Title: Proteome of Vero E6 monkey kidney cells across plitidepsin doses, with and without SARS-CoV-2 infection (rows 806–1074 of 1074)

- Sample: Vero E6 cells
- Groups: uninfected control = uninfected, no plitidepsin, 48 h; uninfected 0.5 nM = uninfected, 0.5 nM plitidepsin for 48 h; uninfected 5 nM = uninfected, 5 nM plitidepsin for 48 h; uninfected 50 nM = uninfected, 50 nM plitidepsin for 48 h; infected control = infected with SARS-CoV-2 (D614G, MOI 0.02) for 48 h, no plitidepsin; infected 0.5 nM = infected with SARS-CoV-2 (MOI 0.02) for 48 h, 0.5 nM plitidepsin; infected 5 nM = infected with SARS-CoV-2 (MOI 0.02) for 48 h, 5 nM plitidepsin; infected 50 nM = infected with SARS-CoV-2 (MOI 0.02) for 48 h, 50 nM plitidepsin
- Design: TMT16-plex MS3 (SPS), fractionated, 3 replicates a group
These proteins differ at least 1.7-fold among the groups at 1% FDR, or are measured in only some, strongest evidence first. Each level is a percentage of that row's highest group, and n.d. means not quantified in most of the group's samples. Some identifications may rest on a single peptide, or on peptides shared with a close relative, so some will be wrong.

Gene,Description,Matched species,uninfected control,uninfected 0.5 nM,uninfected 5 nM,uninfected 50 nM,infected control,infected 0.5 nM,infected 5 nM,infected 50 nM
MAGED2,Melanoma-associated antigen D2,Homo sapiens,86,89,100,63,81,78,59,48
APOA1,Apolipoprotein A-I,Carlito syrichta,77,38,56,67,93,100,81,67
JUND,Transcription factor JunD,Homo sapiens,55,54,55,64,63,63,75,100
GPRIN1,G protein-regulated inducer of neurite outgrowth 1,Homo sapiens,73,74,69,62,100,95,89,55
H3-3A,Histone H3.3,Homo sapiens,100,89,70,73,54,59,44,42
ADAM9,Disintegrin and metalloproteinase domain-containing protein 9,Homo sapiens,62,49,55,71,100,93,75,64
CCDC59,Thyroid transcription factor 1-associated protein 26,Homo sapiens,59,50,47,87,70,63,67,100
GANC,Neutral alpha-glucosidase C,Homo sapiens,97,100,69,50,68,60,48,48
RPL31,Large ribosomal subunit protein eL31,Homo sapiens,60,56,75,100,59,61,73,80
ADGRA3,Adhesion G protein-coupled receptor A3,Homo sapiens,85,100,78,51,60,65,52,46
C12orf57,Protein C10,Homo sapiens,97,80,100,47,81,91,87,52
SLC12A1,Solute carrier family 12 member 1,Homo sapiens,60,59,77,77,100,89,80,47
PLXND1,Plexin-D1,Homo sapiens,94,91,96,58,99,100,81,57
PPIL2,RING-type E3 ubiquitin-protein ligase PPIL2,Homo sapiens,100,99,78,65,83,84,66,55
HMGB3,High mobility group protein B3,Homo sapiens,100,85,83,66,71,64,52,41
DHDH,"Trans-1,2-dihydrobenzene-1,2-diol dehydrogenase",Macaca fuscata,98,100,92,70,64,57,67,58
FAM168A,Protein FAM168A,Homo sapiens,89,100,78,44,62,62,58,47
PLEKHA5,Pleckstrin homology domain-containing family A member 5,Homo sapiens,85,100,74,74,56,55,63,64
KIAA0513,Uncharacterized protein KIAA0513,Homo sapiens,62,75,67,52,97,100,72,59
EEF1G,Elongation factor 1-gamma,Homo sapiens,62,57,75,90,85,82,100,80
IRAK1,Interleukin-1 receptor-associated kinase 1,Homo sapiens,77,66,80,100,59,56,57,95
CIZ1,Cip1-interacting zinc finger protein,Homo sapiens,80,100,92,78,51,54,56,81
EZH2,Histone-lysine N-methyltransferase EZH2,Homo sapiens,60,52,58,68,96,88,100,67
P30517,"Saoe class I histocompatibility antigen, C alpha chain",Saguinus oedipus,92,100,65,63,82,65,56,45
SMARCAL1,SWI/SNF-related matrix-associated actin-dependent regulator of chromatin subfamily A-like protein 1,Homo sapiens,86,100,93,79,80,87,83,54
BLM,RecQ-like DNA helicase BLM,Homo sapiens,68,54,64,81,96,96,100,51
RPL36A,Large ribosomal subunit protein eL42,Homo sapiens,62,52,61,100,62,55,64,75
UPF3B,Regulator of nonsense transcripts 3B,Homo sapiens,58,61,46,100,51,43,61,90
UNC93B1,Protein unc-93 homolog B1,Homo sapiens,87,100,72,40,58,61,54,46
GTF2E2,Transcription initiation factor IIE subunit beta,Homo sapiens,55,55,61,100,90,92,95,86
ELAPOR2,Endosome/lysosome-associated apoptosis and autophagy regulator family member 2,Homo sapiens,95,100,72,46,51,64,54,47
BCKDHB,"2-oxoisovalerate dehydrogenase subunit beta, mitochondrial",Homo sapiens,97,100,75,73,66,66,47,66
CNOT6,CCR4-NOT transcription complex subunit 6,Homo sapiens,89,92,100,74,91,86,80,57
ERBB2,Receptor tyrosine-protein kinase erbB-2,Homo sapiens,94,98,100,64,67,72,63,57
PNKD,Probable thioesterase PNKD,Homo sapiens,92,98,100,57,73,79,66,57
PTMS,Parathymosin,Homo sapiens,100,81,82,54,49,56,51,69
DNAJB5,DnaJ homolog subfamily B member 5,Homo sapiens,54,55,70,74,100,93,98,85
POLE2,DNA polymerase epsilon subunit 2,Homo sapiens,55,60,58,52,86,100,80,51
PTPRA,Receptor-type tyrosine-protein phosphatase alpha,Homo sapiens,90,84,100,45,71,72,59,56
IQSEC2,IQ motif and SEC7 domain-containing protein 2,Homo sapiens,100,91,91,58,57,52,55,64
CASP6,Caspase-6,Homo sapiens,100,100,90,71,58,63,56,73
POLR3D,DNA-directed RNA polymerase III subunit RPC4,Homo sapiens,45,46,63,86,80,88,100,78
LRRC1,Leucine-rich repeat-containing protein 1,Homo sapiens,92,100,92,57,74,66,69,69
H6PD,GDH/6PGL endoplasmic bifunctional protein,Homo sapiens,100,96,67,52,60,54,41,54
CIRBP,Cold-inducible RNA-binding protein,Homo sapiens,77,83,70,100,61,57,58,70
YIPF3,Protein YIPF3,Homo sapiens,80,85,100,59,72,75,81,50
RAB3IP,Rab-3A-interacting protein,Homo sapiens,63,57,71,99,70,71,81,100
TNRC18,Trinucleotide repeat-containing gene 18 protein,Homo sapiens,100,87,77,62,64,64,54,57
NUSAP1,Nucleolar and spindle-associated protein 1,Homo sapiens,58,58,52,91,100,100,88,49
EPB41L4A,Band 4.1-like protein 4A,Homo sapiens,92,100,74,62,75,70,57,54
PIGN,GPI ethanolamine phosphate transferase 1,Homo sapiens,100,96,80,73,59,57,53,64
TP53BP2,Apoptosis-stimulating of p53 protein 2,Homo sapiens,55,45,55,100,60,66,77,82
APH1A,Gamma-secretase subunit APH-1A,Homo sapiens,99,91,100,51,70,78,60,73
RRBP1,Ribosome-binding protein 1,Homo sapiens,72,100,60,56,46,49,46,43
MEF2C,Myocyte-specific enhancer factor 2C,Homo sapiens,58,69,51,97,89,75,96,100
DNMT3B,DNA (cytosine-5)-methyltransferase 3B,Homo sapiens,100,77,61,56,82,68,65,42
KIF4A,Chromosome-associated kinesin KIF4A,Homo sapiens,70,83,73,74,100,98,72,54
DTX3,Probable E3 ubiquitin-protein ligase DTX3,Homo sapiens,91,100,82,57,60,64,51,52
KEAP1,Kelch-like ECH-associated protein 1,Homo sapiens,77,81,89,57,80,89,100,61
DCAF8,DDB1- and CUL4-associated factor 8,Homo sapiens,93,100,100,62,86,94,65,52
BAG1,BAG family molecular chaperone regulator 1,Homo sapiens,55,53,53,77,59,65,71,100
MTERF3,"Transcription termination factor 3, mitochondrial",Homo sapiens,81,81,86,55,96,100,97,55
SPICE1,Spindle and centriole-associated protein 1,Homo sapiens,87,100,98,72,75,89,68,52
PPAN,Suppressor of SWI4 1 homolog,Pongo abelii,50,58,61,100,85,89,86,73
LDAH,Lipid droplet-associated hydrolase,Homo sapiens,100,99,94,54,62,68,68,70
UBIAD1,UbiA prenyltransferase domain-containing protein 1,Homo sapiens,52,56,73,66,79,81,100,90
PLA2G6,85/88 kDa calcium-independent phospholipase A2,Homo sapiens,100,98,80,44,55,55,46,45
CNN3,Calponin-3,Homo sapiens,100,99,85,67,73,68,57,67
ALKBH6,Probable RNA/DNA demethylase ALKBH6,Homo sapiens,96,94,100,60,63,69,59,53
ZNF593,Zinc finger protein 593,Homo sapiens,45,49,75,66,96,100,99,46
SOCS6,Suppressor of cytokine signaling 6,Pongo abelii,69,65,54,85,88,100,99,95
SUMF2,Inactive C-alpha-formylglycine-generating enzyme 2,Homo sapiens,92,100,79,59,59,64,55,56
PHC1,Polyhomeotic-like protein 1,Homo sapiens,95,100,71,47,42,47,45,45
TCF4,Transcription factor 4,Homo sapiens,58,50,71,94,90,100,85,59
RPL23A,Large ribosomal subunit protein uL23,Homo sapiens,63,56,64,100,71,67,74,85
SKA3,Spindle and kinetochore-associated protein 3,Homo sapiens,64,59,70,52,100,92,96,48
SP2,Transcription factor Sp2,Homo sapiens,100,75,68,74,61,57,46,51
LAMP1,Lysosome-associated membrane glycoprotein 1,Homo sapiens,100,85,77,73,64,56,55,49
MYORG,Myogenesis-regulating glycosidase,Homo sapiens,83,94,82,55,98,100,86,69
REEP4,Receptor expression-enhancing protein 4,Homo sapiens,66,77,74,58,88,100,73,55
APPBP2,Amyloid protein-binding protein 2,Homo sapiens,95,97,100,65,83,82,76,55
TTYH3,Protein tweety homolog 3,Homo sapiens,100,73,99,62,60,52,54,42
CDK14,Cyclin-dependent kinase 14,Homo sapiens,74,71,63,57,97,100,97,68
HSD17B2,17-beta-hydroxysteroid dehydrogenase type 2,Homo sapiens,57,53,65,75,100,91,84,79
CERS2,Ceramide synthase 2,Homo sapiens,70,66,73,57,88,100,87,60
PPIL3,Peptidyl-prolyl cis-trans isomerase-like 3,Homo sapiens,56,66,88,83,100,99,92,80
BBS2,BBSome complex member BBS2,Homo sapiens,94,100,84,57,69,72,57,61
CADM4,Cell adhesion molecule 4,Homo sapiens,93,100,77,76,59,55,52,60
PHLPP1,PH domain leucine-rich repeat-containing protein phosphatase 1,Homo sapiens,84,100,96,51,85,92,71,51
IL6ST,Interleukin-6 receptor subunit beta,Homo sapiens,64,75,100,49,48,49,51,44
RBM3,RNA-binding protein 3,Homo sapiens,97,100,88,82,61,51,52,69
GPC1,Glypican-1,Homo sapiens,66,62,100,49,73,70,62,50
DCAF5,DDB1- and CUL4-associated factor 5,Homo sapiens,86,100,89,51,82,75,73,68
FAAP100,Fanconi anemia core complex-associated protein 100,Homo sapiens,65,70,73,53,93,100,92,63
RPL29,Large ribosomal subunit protein eL29,Macaca fascicularis,59,55,66,100,65,67,70,76
WDHD1,WD repeat and HMG-box DNA-binding protein 1,Homo sapiens,72,69,56,73,98,100,77,63
SLITRK5,SLIT and NTRK-like protein 5,Homo sapiens,100,93,96,71,54,59,55,68
CADPS2,Calcium-dependent secretion activator 2,Homo sapiens,95,87,100,57,68,66,66,64
TLE3,Transducin-like enhancer protein 3,Homo sapiens,48,51,64,100,76,82,97,86
ORC1,Origin recognition complex subunit 1,Homo sapiens,58,63,60,51,84,92,100,66
SDCBP,Syntenin-1,Homo sapiens,76,95,100,65,75,76,77,48
PLP2,Proteolipid protein 2,Homo sapiens,45,43,42,46,100,94,83,68
ARID5B,AT-rich interactive domain-containing protein 5B,Homo sapiens,77,88,82,100,49,54,67,95
GGCX,Vitamin K-dependent gamma-carboxylase,Homo sapiens,96,100,82,62,79,69,56,60
RCHY1,RING finger and CHY zinc finger domain-containing protein 1,Homo sapiens,89,100,54,51,78,65,54,55
HID1,Protein HID1,Homo sapiens,100,100,87,55,84,70,71,59
NAGPA,N-acetylglucosamine-1-phosphodiester alpha-N-acetylglucosaminidase,Homo sapiens,82,100,75,57,58,59,52,59
SLC25A30,Kidney mitochondrial carrier protein 1,Homo sapiens,100,97,90,53,71,93,99,71
KLHL22,Kelch-like protein 22,Homo sapiens,75,81,79,54,87,100,97,66
MARK4,MAP/microtubule affinity-regulating kinase 4,Homo sapiens,80,53,80,47,78,60,91,100
POLR1G,DNA-directed RNA polymerase I subunit RPA34,Homo sapiens,48,52,44,100,64,73,64,85
RPL10,Large ribosomal subunit protein uL16,Homo sapiens,57,57,74,100,66,66,74,91
WDCP,WD repeat and coiled-coil-containing protein,Homo sapiens,46,55,55,66,84,77,100,81
TPD52L1,Tumor protein D53,Homo sapiens,100,83,81,61,79,80,69,44
ZBTB21,Zinc finger and BTB domain-containing protein 21,Homo sapiens,50,56,63,100,52,56,68,85
EIF3K,Eukaryotic translation initiation factor 3 subunit K,Homo sapiens,49,48,67,60,79,69,100,74
RPL13,Large ribosomal subunit protein eL13,Homo sapiens,53,53,71,100,54,54,62,74
VANGL1,Vang-like protein 1,Homo sapiens,83,95,91,68,100,97,80,47
CD276,CD276 antigen,Homo sapiens,84,75,70,65,95,100,66,45
CD9,CD9 antigen,Chlorocebus sabaeus,56,67,58,62,100,93,69,57
ZNF462,Zinc finger protein 462,Homo sapiens,78,100,82,72,59,59,54,49
PLEKHA2,Pleckstrin homology domain-containing family A member 2,Homo sapiens,68,71,57,99,100,86,94,100
AMMECR1,Nuclear protein AMMECR1,Homo sapiens,56,59,71,82,77,85,95,100
WWP2,NEDD4-like E3 ubiquitin-protein ligase WWP2,Homo sapiens,82,100,82,63,61,55,69,45
TMA16,Translation machinery-associated protein 16,Homo sapiens,61,49,62,100,93,94,89,80
DDX21,Nucleolar RNA helicase 2,Homo sapiens,47,45,48,100,75,70,82,78
ACTBL2,Beta-actin-like protein 2,Homo sapiens,53,52,68,62,91,91,100,55
MRTO4,mRNA turnover protein 4 homolog,Homo sapiens,62,50,72,75,93,83,100,93
SEL1L3,Protein sel-1 homolog 3,Homo sapiens,76,87,100,72,56,59,70,69
SMURF2,E3 ubiquitin-protein ligase SMURF2,Homo sapiens,60,72,44,73,100,83,99,80
MIPEP,Mitochondrial intermediate peptidase,Homo sapiens,85,100,90,66,60,77,53,51
SSBP3,Single-stranded DNA-binding protein 3,Homo sapiens,100,69,82,57,62,47,47,48
ACSF2,"Medium-chain acyl-CoA ligase ACSF2, mitochondrial",Macaca fascicularis,100,100,77,73,60,59,54,68
GUSB,Beta-glucuronidase,Chlorocebus sabaeus,85,100,83,76,69,66,53,67
AFF1,AF4/FMR2 family member 1,Homo sapiens,99,100,83,55,60,49,66,45
CCDC86,Coiled-coil domain-containing protein 86,Homo sapiens,56,49,70,100,74,81,87,95
IQCE,IQ domain-containing protein E,Homo sapiens,100,84,72,50,74,68,81,47
CAVIN1,Caveolae-associated protein 1,Homo sapiens,67,65,72,75,94,100,76,55
RPL30,Large ribosomal subunit protein eL30,Homo sapiens,51,55,67,100,69,73,80,89
NOLC1,Nucleolar and coiled-body phosphoprotein 1,Homo sapiens,58,61,57,100,75,71,70,76
SELENOH,Selenoprotein H,Macaca fascicularis,49,65,45,100,46,50,53,94
DAPK3,Death-associated protein kinase 3,Homo sapiens,54,59,73,83,90,100,96,93
H1-2,Histone H1.2,Homo sapiens,100,71,64,94,55,57,51,59
PPAN,Suppressor of SWI4 1 homolog,Homo sapiens,67,53,60,100,80,86,91,91
CROCC,Rootletin,Homo sapiens,100,92,98,59,64,58,72,63
PNO1,RNA-binding protein PNO1,Homo sapiens,63,57,63,88,80,100,83,88
TRIAP1,TP53-regulated inhibitor of apoptosis 1,Homo sapiens,100,91,81,56,55,73,67,86
KIN,DNA/RNA-binding protein KIN17,Homo sapiens,58,65,57,77,81,76,100,86
EAPP,E2F-associated phosphoprotein,Homo sapiens,95,100,64,48,55,58,47,49
OSBPL2,Oxysterol-binding protein-related protein 2,Homo sapiens,78,92,73,100,59,48,52,84
CEP104,Centrosomal protein of 104 kDa,Homo sapiens,100,83,68,90,63,51,55,62
RPS25,Small ribosomal subunit protein eS25,Homo sapiens,63,55,63,100,59,63,71,56
KLF16,Krueppel-like factor 16,Homo sapiens,57,54,59,84,96,78,89,100
ZNF184,Zinc finger protein 184,Homo sapiens,80,100,75,49,67,73,60,55
TACSTD1,Epithelial cell adhesion molecule,Macaca mulatta,100,78,83,59,91,95,72,47
ZNF598,E3 ubiquitin-protein ligase ZNF598,Homo sapiens,58,52,61,88,100,100,96,86
IPO7,Importin-7,Homo sapiens,54,58,64,82,87,100,93,87
ABCA7,Phospholipid-transporting ATPase ABCA7,Homo sapiens,95,84,100,67,76,65,71,51
FBXW8,F-box/WD repeat-containing protein 8,Homo sapiens,94,82,100,48,58,68,50,53
ZNF384,Zinc finger protein 384,Homo sapiens,82,77,85,47,66,65,100,79
DNM1,Dynamin-1,Homo sapiens,88,100,69,62,57,68,54,59
SMN1,Survival motor neuron protein,Macaca fascicularis,61,56,71,84,81,79,100,74
SPDL1,Protein Spindly,Macaca fascicularis,46,50,51,100,75,100,69,74
GALNT10,Polypeptide N-acetylgalactosaminyltransferase 10,Homo sapiens,81,98,100,65,73,70,67,53
RNF10,E3 ubiquitin-protein ligase RNF10,Homo sapiens,82,71,100,80,51,53,58,64
TBC1D31,TBC1 domain family member 31,Pongo abelii,68,85,71,64,100,85,83,46
SLC36A4,Neutral amino acid uniporter 4,Homo sapiens,61,57,70,88,92,100,82,88
DBT,"Lipoamide acyltransferase component of branched-chain alpha-keto acid dehydrogenase complex, mitochondrial",Homo sapiens,100,95,79,67,63,54,58,79
RAB20,Ras-related protein Rab-20,Homo sapiens,59,63,69,48,58,58,61,100
DMTN,Dematin,Homo sapiens,100,71,65,69,46,46,50,72
FBXW11,F-box/WD repeat-containing protein 11,Homo sapiens,55,57,70,66,59,65,99,100
ZNF622,Cytoplasmic 60S subunit biogenesis factor ZNF622,Homo sapiens,54,68,69,88,82,74,100,87
AGA,N(4)-(beta-N-acetylglucosaminyl)-L-asparaginase,Macaca fascicularis,100,90,90,71,57,57,50,52
INPP5A,Inositol polyphosphate-5-phosphatase A,Homo sapiens,100,98,99,57,90,88,95,89
CD70,CD70 antigen,Homo sapiens,54,54,61,63,85,83,100,69
ITPR1,"Inositol 1,4,5-trisphosphate-gated calcium channel ITPR1",Homo sapiens,92,100,78,54,61,56,56,55
CNTLN,Centlein,Homo sapiens,87,100,74,78,65,48,60,67
CNNM2,Metal transporter CNNM2,Homo sapiens,87,91,84,55,100,82,66,55
ABTB3,Ankyrin repeat- and BTB/POZ domain-containing protein 3,Homo sapiens,61,63,57,64,100,93,97,65
ZNF446,Zinc finger protein 446,Homo sapiens,70,93,100,66,58,69,65,49
RNF169,E3 ubiquitin-protein ligase RNF169,Homo sapiens,62,58,47,100,54,68,59,97
FBXO2,F-box only protein 2,Homo sapiens,100,95,70,60,65,76,48,59
SHPRH,E3 ubiquitin-protein ligase SHPRH,Homo sapiens,96,95,100,78,90,72,74,51
AKR1B10,Aldo-keto reductase family 1 member B10,Homo sapiens,89,80,76,87,54,57,60,100
CDKL5,Cyclin-dependent kinase-like 5,Homo sapiens,93,100,84,55,58,61,64,77
INSR,Insulin receptor,Homo sapiens,81,100,95,70,88,69,85,53
MMAA,"Methylmalonic aciduria type A protein, mitochondrial",Homo sapiens,83,100,83,51,64,74,55,60
CEP250,Centrosome-associated protein CEP250,Homo sapiens,98,91,100,50,85,87,78,58
POLA1,DNA polymerase alpha catalytic subunit,Homo sapiens,73,78,65,80,100,94,78,56
CD46,Membrane cofactor protein,Chlorocebus sabaeus,100,86,78,78,85,92,52,67
NDE1,Nuclear distribution protein nudE homolog 1,Homo sapiens,71,76,75,54,89,100,80,59
CCT2,T-complex protein 1 subunit beta,Homo sapiens,58,61,74,69,94,100,92,75
NPHP1,Nephrocystin-1,Homo sapiens,85,100,81,59,63,72,53,65
CACNA2D1,Voltage-dependent calcium channel subunit alpha-2/delta-1,Homo sapiens,94,97,100,58,70,78,64,57
DCBLD2,"Discoidin, CUB and LCCL domain-containing protein 2",Homo sapiens,60,56,59,96,91,70,100,100
NFX1,Transcriptional repressor NF-X1,Homo sapiens,55,61,53,100,61,57,74,84
GNAI1,Guanine nucleotide-binding protein G(i) subunit alpha-1,Homo sapiens,85,89,79,58,95,100,89,73
CLDN1,Claudin-1,Homo sapiens,88,83,91,53,88,100,72,66
FAM117A,Protein FAM117A,Homo sapiens,100,92,94,53,68,58,66,52
CARHSP1,Calcium-regulated heat-stable protein 1,Homo sapiens,70,50,64,56,91,100,72,51
ACP2,Lysosomal acid phosphatase,Homo sapiens,94,89,100,61,66,68,63,51
CSRP1,Cysteine and glycine-rich protein 1,Homo sapiens,67,57,55,100,87,80,71,87
WRN,Bifunctional 3'-5' exonuclease/ATP-dependent helicase WRN,Homo sapiens,50,67,66,66,100,80,96,53
UNC119,Protein unc-119 homolog A,Homo sapiens,92,100,75,58,68,66,62,55
RPL15,Large ribosomal subunit protein eL15,Homo sapiens,54,57,70,100,62,55,73,78
RRP9,U3 small nucleolar RNA-interacting protein 2,Homo sapiens,67,53,70,98,80,82,100,87
ZNF460,Zinc finger protein 460,Homo sapiens,96,88,100,94,83,64,58,86
NKRF,NF-kappa-B-repressing factor,Homo sapiens,61,73,58,100,83,82,93,93
PPP1R18,Phostensin,Macaca mulatta,50,49,56,63,57,55,100,68
NABP2,SOSS complex subunit B1,Homo sapiens,100,76,72,63,52,74,68,54
ZNF664,Zinc finger protein 664,Homo sapiens,93,91,100,93,77,74,53,78
TGOLN2,Trans-Golgi network integral membrane protein 2,Homo sapiens,86,79,100,60,53,60,54,58
SLC26A11,Sodium-independent sulfate anion transporter,Homo sapiens,72,100,82,56,80,82,72,53
FAM83D,Protein FAM83D,Homo sapiens,60,53,66,62,100,96,88,77
IL1RAP,Interleukin-1 receptor accessory protein,Homo sapiens,94,100,89,67,69,81,59,54
ULK3,Serine/threonine-protein kinase ULK3,Homo sapiens,100,84,85,57,69,74,74,73
SSR1,Translocon-associated protein subunit alpha,Homo sapiens,89,61,64,59,100,98,82,52
MAP7,Ensconsin,Homo sapiens,94,100,76,84,58,54,58,65
TSPAN6,Tetraspanin-6,Homo sapiens,91,100,92,57,79,65,60,65
ZHX2,Zinc fingers and homeoboxes protein 2,Homo sapiens,95,100,85,69,66,72,64,56
ARHGEF18,Rho guanine nucleotide exchange factor 18,Homo sapiens,100,97,76,91,71,63,54,58
HMGB1,High mobility group protein B1,Callithrix jacchus,100,83,88,85,96,82,73,52
NENF,Neudesin,Homo sapiens,100,93,74,56,76,76,68,60
NOL12,Nucleolar protein 12,Homo sapiens,67,54,76,95,83,84,99,100
AP5S1,AP-5 complex subunit sigma-1,Homo sapiens,98,88,100,55,91,88,77,53
BRPF1,Peregrin,Homo sapiens,53,56,52,79,67,69,100,80
MICU2,"Calcium uptake protein 2, mitochondrial",Homo sapiens,92,100,78,57,74,76,69,65
MAD2L1,Mitotic spindle assembly checkpoint protein MAD2A,Homo sapiens,77,70,67,56,100,92,77,59
PPM1D,Protein phosphatase 1D,Homo sapiens,56,68,60,73,63,62,66,100
SLC39A14,Metal cation symporter ZIP14,Homo sapiens,61,55,63,60,100,99,64,54
DCP2,m7GpppN-mRNA hydrolase,Pongo abelii,62,61,58,100,73,64,73,83
EPS8L1,Epidermal growth factor receptor kinase substrate 8-like protein 1,Homo sapiens,92,100,58,65,74,76,57,73
MED19,Mediator of RNA polymerase II transcription subunit 19,Homo sapiens,59,51,62,100,71,64,66,83
CTSC,Dipeptidyl peptidase 1,Macaca fascicularis,100,90,85,60,61,62,51,66
ARVCF,Splicing regulator ARVCF,Homo sapiens,98,100,70,87,78,55,71,81
NAP1L1,Nucleosome assembly protein 1-like 1,Homo sapiens,62,57,66,67,85,95,100,80
CLUAP1,Clusterin-associated protein 1,Homo sapiens,90,90,100,59,57,59,62,52
PMM1,Phosphomannomutase 1,Homo sapiens,84,93,100,63,57,69,60,70
CEP55,Centrosomal protein of 55 kDa,Homo sapiens,56,69,56,55,95,100,66,52
ZC3H3,Zinc finger CCCH domain-containing protein 3,Homo sapiens,96,100,93,80,68,74,56,62
MED29,Mediator of RNA polymerase II transcription subunit 29,Homo sapiens,100,82,92,92,83,84,72,54
SDR39U1,Epimerase family protein SDR39U1,Homo sapiens,89,100,83,61,55,63,55,63
SOAT1,Sterol O-acyltransferase 1,Chlorocebus sabaeus,82,58,86,52,100,98,97,84
CAT,Catalase,Homo sapiens,77,100,91,78,63,55,62,71
DDX52,Probable ATP-dependent RNA helicase DDX52,Homo sapiens,65,55,55,100,83,73,75,84
ETNK1,Ethanolamine kinase 1,Homo sapiens,100,86,99,54,95,90,94,80
NOXA1,NADPH oxidase activator 1,Homo sapiens,100,89,91,57,72,73,65,72
ROGDI,Protein rogdi homolog,Homo sapiens,100,95,94,56,86,80,66,63
TTC39C,Tetratricopeptide repeat protein 39C,Homo sapiens,56,59,56,54,95,89,100,83
ESF1,ESF1 homolog,Homo sapiens,58,61,57,100,77,71,81,77
POLR1D,DNA-directed RNA polymerases I and III subunit RPAC2,Homo sapiens,65,56,78,56,90,98,95,100
LRRFIP2,Leucine-rich repeat flightless-interacting protein 2,Homo sapiens,68,58,67,87,83,81,100,100
KPNA6,Importin subunit alpha-7,Homo sapiens,67,57,79,57,83,77,100,80
PGRMC1,Membrane-associated progesterone receptor component 1,Homo sapiens,92,74,100,70,91,91,78,57
SLU7,Pre-mRNA-splicing factor SLU7,Homo sapiens,78,83,80,100,57,62,67,72
TSR1,Pre-rRNA-processing protein TSR1 homolog,Homo sapiens,56,66,58,83,94,89,100,81
SIRT7,NAD-dependent protein deacetylase sirtuin-7,Homo sapiens,55,69,76,100,67,66,69,79
C5orf24,UPF0461 protein C5orf24,Homo sapiens,100,97,86,85,65,55,68,84
SOS2,Son of sevenless homolog 2,Homo sapiens,100,98,81,58,64,57,63,60
SMG7,Nonsense-mediated mRNA decay factor SMG7,Homo sapiens,56,72,61,100,73,74,75,83
TMEM185B,Transmembrane protein 185B,Homo sapiens,60,59,57,64,88,77,95,100
RUSC1,AP-4 complex accessory subunit RUSC1,Homo sapiens,71,85,75,100,63,57,58,88
SCAPER,S phase cyclin A-associated protein in the endoplasmic reticulum,Homo sapiens,87,92,72,100,63,56,56,69
FCSK,L-fucose kinase,Homo sapiens,89,100,71,74,72,69,57,72
PTPRJ,Receptor-type tyrosine-protein phosphatase eta,Homo sapiens,82,57,60,78,95,100,89,85
ZKSCAN8,Zinc finger protein with KRAB and SCAN domains 8,Homo sapiens,97,99,100,81,82,63,77,57
ALDH2,"Aldehyde dehydrogenase, mitochondrial",Homo sapiens,100,90,79,65,69,64,57,63
NCAPD3,Condensin-2 complex subunit D3,Homo sapiens,61,79,61,73,93,100,85,57
ZSCAN26,Zinc finger and SCAN domain-containing protein 26,Homo sapiens,90,100,98,73,72,77,69,58